Chlamydomonas reinhardtii cells over 48 hours with rapamycin or vehicle: protein profiles

Cultures of the cell-wall-deficient Chlamydomonas strain CC-503 were grown in acetate medium with ammonium. At the end of the night they were washed and resuspended in fresh medium containing 500 nM rapamycin or the drug vehicle, then kept in continuous light and sampled at 0, 24 and 48 hours. Rapamycin binds FKBP12 and inhibits the TOR kinase, which couples translation and cell growth to nutrient and energy status. In this alga, TOR inhibition slows growth rather than stopping it and favours starch and triacylglycerol storage.

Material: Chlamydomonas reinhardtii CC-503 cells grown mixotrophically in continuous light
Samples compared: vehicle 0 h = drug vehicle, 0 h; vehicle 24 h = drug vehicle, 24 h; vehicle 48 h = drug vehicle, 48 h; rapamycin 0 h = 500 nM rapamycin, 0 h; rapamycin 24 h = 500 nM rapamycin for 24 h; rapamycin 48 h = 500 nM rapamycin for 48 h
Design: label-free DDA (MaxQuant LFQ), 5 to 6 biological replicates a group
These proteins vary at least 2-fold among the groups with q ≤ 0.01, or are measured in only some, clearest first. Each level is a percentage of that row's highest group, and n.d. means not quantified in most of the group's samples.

gene name	protein	vehicle 0 h	vehicle 24 h	vehicle 48 h	rapamycin 0 h	rapamycin 24 h	rapamycin 48 h
CAH1	Carbonic anhydrase	100	98	36	82	67	9
CHLREDRAFT_64643	Kelch repeat protein	8	7	75	9	40	100
THI1	Thiamine thiazole synthase, chloroplastic	100	29	2	94	35	9
PHC15	Cell wall protein pherophorin-C15	16	15	92	18	28	100
CHLREDRAFT_176621	Predicted protein	27	n.d.	100	28	10	54
CHLREDRAFT_158367	Predicted protein	24	13	90	21	23	100
MGE1	GrpE protein homolog	97	58	20	100	61	40
ADH1	Dual function alcohol dehydrogenase / acetaldehyde dehydrogenase	16	11	44	12	16	100
CHLRE_04g222800v5	LciD	98	100	82	80	21	9
CP12	Calvin cycle protein CP12, chloroplastic	46	100	24	55	93	21
MDAR1	Monodehydroascorbate reductase	12	n.d.	62	14	26	100
TEF8	TPM domain-containing protein	100	91	28	87	79	27
PSRP-3	Plastid-specific ribosomal protein 3	96	94	35	89	100	25
IPY1	Inorganic pyrophosphatase	100	73	42	96	91	34
LHCSR3	Chlorophyll a-b binding protein, chloroplastic	57	100	25	57	28	10
PSAH	Subunit H of photosystem I	23	36	100	40	45	80
FMG1-2	Flagella membrane glycoprotein	26	16	100	25	27	63
CHLREDRAFT_183558	Uncharacterized protein	82	42	24	100	51	17
CHLREDRAFT_54374	Phosphoribosylformylglycinamidine cyclo-ligase	33	41	35	69	100	81
GCSH	Glycine cleavage system H protein	69	100	47	76	91	35
CHLREDRAFT_127079	Thylakoid membrane protein	18	n.d.	100	37	52	96
CHLREDRAFT_121371	Translational inhibitor protein	31	48	100	48	62	93
FSD1	Superoxide dismutase	23	23	100	56	33	68
PRPL28	Plastid ribosomal protein L28	89	60	32	100	77	30
TRXH	Thioredoxin	28	n.d.	94	51	30	100
CHLREDRAFT_54576	CR084 protein	n.d.	n.d.	100	22	29	70
CHLREDRAFT_156203	Glycine-rich protein	53	100	29	52	86	30
UGD2	UDP-glucose 6-dehydrogenase	53	29	100	44	35	96
CHLREDRAFT_170237	Predicted protein	n.d.	n.d.	100	n.d.	10	58
SHMT3	Serine hydroxymethyltransferase	28	32	29	56	58	100
COX12	Mitochondrial cytochrome c oxidase subunit	41	100	40	46	75	37
PBA2	20S proteasome beta subunit A2	36	79	89	35	52	100
CHLREDRAFT_193467	Inosine-5-monophosphate dehydrogenase	36	38	43	76	78	100
CHLREDRAFT_153796	Predicted protein	n.d.	n.d.	100	n.d.	n.d.	27
PRPS10	Plastid ribosomal protein S10	83	93	27	69	100	n.d.
CHLREDRAFT_167270	Predicted protein	68	33	85	71	62	100
lhcb5	Chlorophyll a-b binding protein, chloroplastic	100	91	38	86	73	51
PRX3	Peroxiredoxin type II	38	35	100	53	44	80
PRPL7/L12	Plastid ribosomal protein L7/L12	32	59	38	69	100	37
SNE5	NAD-dependent epimerase/dehydratase	n.d.	n.d.	17	n.d.	n.d.	100
CHLREDRAFT_186616	6,7-dimethyl-8-ribityllumazine synthase	84	100	60	91	90	44
Fer1	Ferritin	98	100	48	90	94	56
A8IWJ8	Succinate--CoA ligase	73	45	100	52	42	83
CHLREDRAFT_106339	Predicted protein	99	59	34	100	63	54
CHLREDRAFT_187652	Pherophorin domain-containing protein	50	n.d.	100	27	42	49
GRX6	Glutaredoxin, CGFS type	73	87	41	86	100	43
CPLD45	Uncharacterized protein	35	27	100	52	54	90
FAP102	Flagellar associated protein	48	51	100	37	59	73
FAP35	Flagellar associated protein	100	68	45	90	58	42
RPL8	Ribosomal protein L8	100	34	57	73	49	55
CHLREDRAFT_194856	5,10-methylenetetrahydrofolate dehydrogenase	38	32	61	54	59	100
CAM1	Calmodulin	38	100	n.d.	35	91	n.d.
CCP1	Low-CO2-inducible chloroplast envelope protein	22	20	100	42	n.d.	n.d.
FKB15-1	Peptidylprolyl isomerase	77	100	53	79	91	45
CHLREDRAFT_182345	Predicted protein	52	100	36	62	85	34
FKB16-2c	Peptidylprolyl isomerase	68	100	35	67	84	34
CHLREDRAFT_196726	Phosphoribosylaminoimidazole carboxylase, eukaryotic-type	44	32	39	100	75	71
PRPL18	Plastid ribosomal protein L18	68	84	35	76	100	40
CHLREDRAFT_186231	Predicted protein	84	100	59	84	83	45
CHLREDRAFT_190138	Iron-binding zinc finger CDGSH type domain-containing protein	49	40	100	52	43	81
NIP1	NaCl-inducible protein	26	37	50	38	44	100
PSAL	Photosystem I reaction center subunit XI	87	n.d.	n.d.	100	n.d.	16
CHLREDRAFT_187654	Uncharacterized protein	47	81	39	51	100	49
ATP15	F1F0 ATP synthase epsilon subunit	45	35	100	61	52	78
TUB1	Tubulin beta chain	36	56	100	36	37	62
PLAP10	Plastid lipid associated protein	90	100	39	91	86	29
PSAG	Photosystem I reaction center subunit V	38	41	100	54	48	79
EB1	Microtubule plus-end binding protein	100	40	58	93	74	93
CYC	Mitochondrial cytochrome c	51	37	100	65	41	85
CHLREDRAFT_119597	Predicted protein	50	100	42	57	84	44
CHLREDRAFT_154979	Predicted protein	42	48	77	44	51	100
CHLREDRAFT_116979	Aminoimidazolecarboximide ribonucleotide transformylase	51	42	53	84	59	100
Rca	Rubisco activase	80	100	73	83	84	50
ASA3	Mitochondrial F1F0 ATP synthase associated 36.3 kDa protein	100	56	55	89	44	59
FAP113	Flagellar associated protein	97	74	28	100	n.d.	n.d.
LHCA9	Chlorophyll a-b binding protein, chloroplastic	30	45	100	70	39	70
NOP58	Nucleolar protein, component of C/D snoRNPs	67	n.d.	100	59	33	71
PRPS21	Plastid ribosomal protein S21	36	100	n.d.	n.d.	81	n.d.
PRPS16	Plastid ribosomal protein S16	62	83	60	78	100	50
CDC48	Flagellar associated protein	76	51	100	60	47	90
PSAE	Photosystem I 8.1 kDa reaction center subunit IV	48	87	93	56	100	94
CHLREDRAFT_182801	Uncharacterized protein	100	39	45	80	43	62
HTR14	Histone H3	56	38	100	56	21	94
ACP2	Acyl carrier protein	59	85	40	60	100	41
CHLREDRAFT_190448	Predicted protein	54	n.d.	100	37	n.d.	44
LhcI-4	Chlorophyll a-b binding protein, chloroplastic	35	n.d.	100	48	n.d.	92
POR	Light-dependent protochlorophyllide reductase	80	95	49	83	100	96
PETC	Cytochrome b6-f complex iron-sulfur subunit	89	100	67	94	97	47
CHLREDRAFT_186741	Uncharacterized protein	66	n.d.	n.d.	100	47	42
FKB16-3	Peptidylprolyl isomerase	85	66	51	100	79	48
petA	Cytochrome f	100	56	42	94	45	42
CHLREDRAFT_190440	Ferredoxin-thioredoxin reductase, catalytic chain	69	76	50	100	96	41
S1	Plastid ribosomal protein S1	100	91	37	84	81	n.d.
CAT1	Catalase	47	54	71	52	47	100
CHLREDRAFT_206257	DUF7880 domain-containing protein	73	100	57	81	81	45
IDA5	Actin	75	48	65	53	39	100
CHLREDRAFT_154598	Uncharacterized protein	n.d.	n.d.	61	n.d.	48	100
GSA	Glutamate-1-semialdehyde aminotransferase	73	56	45	75	100	79
CHLREDRAFT_193364	FAD-binding domain-containing protein	100	38	84	75	58	77
CHLREDRAFT_158173	Uncharacterized protein	25	n.d.	100	38	n.d.	30
ATPD	Chloroplast ATP synthase delta chain	56	83	57	100	93	46
CYP55B1	Cytochrome P450, nitric oxide reductase	n.d.	n.d.	27	n.d.	n.d.	100
PRPL31	50S ribosomal protein L31	65	42	35	86	81	100
CHLREDRAFT_194611	Golgi apparatus protein 1	60	n.d.	100	42	n.d.	66
FKB19	Peptidylprolyl isomerase	81	100	61	95	87	49
CHLI2	Mg-protoporphyrin IX chelatase	71	76	45	78	100	72
HFO25	Histone H4	100	63	64	97	46	65
CHLREDRAFT_178671	Predicted protein	70	48	96	70	67	100
CITRX	Thioredoxin-related protein CITRX	42	62	99	77	91	100
EFT1b	Elongation factor Ts, mitochondrial	100	88	69	86	91	50
LHCA3	Chlorophyll a-b binding protein, chloroplastic	62	44	31	100	38	43
CHLREDRAFT_350	Phosphomannomutase	100	n.d.	40	68	48	55
RPP2	Acidic ribosomal protein P2	66	44	91	88	73	100
MSD1	Superoxide dismutase	n.d.	n.d.	86	87	33	100
RBCS1	Ribulose bisphosphate carboxylase small subunit, chloroplastic 1	58	34	86	100	54	80
PsaD	Photosystem I reaction center subunit II, 20 kDa	42	60	100	86	72	78
A8IQ05	Succinate--CoA ligase	48	56	100	42	57	85
SEC61B	Protein transport protein Sec61 subunit beta	n.d.	n.d.	49	n.d.	n.d.	100
CHLREDRAFT_139758	NAD(P) transhydrogenase	51	49	91	32	67	100
LHCA1	Chlorophyll a-b binding protein, chloroplastic	67	41	73	100	44	71
CHLREDRAFT_141616	Predicted protein	45	n.d.	100	79	47	86
CHLREDRAFT_187361	Predicted protein	n.d.	n.d.	36	n.d.	58	100
ARG9	Acetylornithine aminotransferase	n.d.	n.d.	42	n.d.	45	100
CHLREDRAFT_188222	CR008 protein	93	89	59	100	n.d.	49
FAB2	Plastid acyl-ACP desaturase	55	47	44	62	92	100
GUN4	Tetrapyrrole-binding protein	61	81	49	66	100	52
PDI3	Protein disulfide isomerase	64	67	47	53	55	100
RPL6	Ribosomal protein L6	74	51	46	100	47	45
RPL21	Ribosomal protein L21	99	100	49	93	99	91
CHLREDRAFT_190311	Uncharacterized protein	58	100	49	62	78	51
CHLREDRAFT_189613	Cupin type-2 domain-containing protein	n.d.	83	100	41	n.d.	73
EFG8	Elongation factor Tu	58	61	54	46	58	100
CHLREDRAFT_121469	N-acetylglutamate synthase	72	58	100	72	46	88
CHLREDRAFT_108674	Predicted protein	50	95	100	58	70	87
SNAPA1	Alpha-SNAP	100	n.d.	44	95	n.d.	n.d.
LHCA7	Chlorophyll a-b binding protein, chloroplastic	59	41	92	100	52	96
CHLREDRAFT_191409	SAP domain-containing protein	37	n.d.	n.d.	31	n.d.	100
PRPL21	Plastid ribosomal protein L21	60	87	53	70	100	49
VIG1	Vasa intronic gene	74	90	48	67	100	84
VPS46	Subunit of the ESCRT-III complex	n.d.	n.d.	42	n.d.	n.d.	100
SAH1	Adenosylhomocysteinase	100	74	55	70	49	52
RPS21	40S ribosomal protein S21	44	68	100	48	93	89
CHLREDRAFT_51996	Predicted protein	n.d.	n.d.	100	n.d.	n.d.	47
GSTS2	Glutathione S-transferase	68	68	49	100	70	84
Lhcb3	Chlorophyll a-b binding protein, chloroplastic	81	50	73	100	50	70
CHLREDRAFT_111330	Methylenetetrahydrofolate reductase	65	n.d.	100	n.d.	n.d.	50
CHLREDRAFT_185032	SnoaL-like domain-containing protein	n.d.	n.d.	100	n.d.	n.d.	59
DRP1	Dynamin-related GTPase	n.d.	n.d.	52	n.d.	n.d.	100
PSBR	10 kDa photosystem II polypeptide	61	n.d.	81	87	n.d.	100
CHLREDRAFT_186232	Predicted protein	83	100	n.d.	90	99	n.d.
HTA11	Histone H2A	n.d.	n.d.	100	n.d.	n.d.	89
GOX17	Glyoxal or galactose oxidase	n.d.	n.d.	n.d.	n.d.	n.d.	100

Much of the variation follows time in culture in the same way under both treatments. Carbonic anhydrase CAH1 and the thiamine thiazole synthase THI1 fall by 48 h, while pherophorin PHC15, a Kelch repeat protein and the alcohol/acetaldehyde dehydrogenase ADH1 rise. Treatment differences appear on top of this time course: LciD and the photoprotective LHCSR3 are lower with rapamycin than with vehicle at 24 h, and ADH1 is higher with rapamycin at 48 h.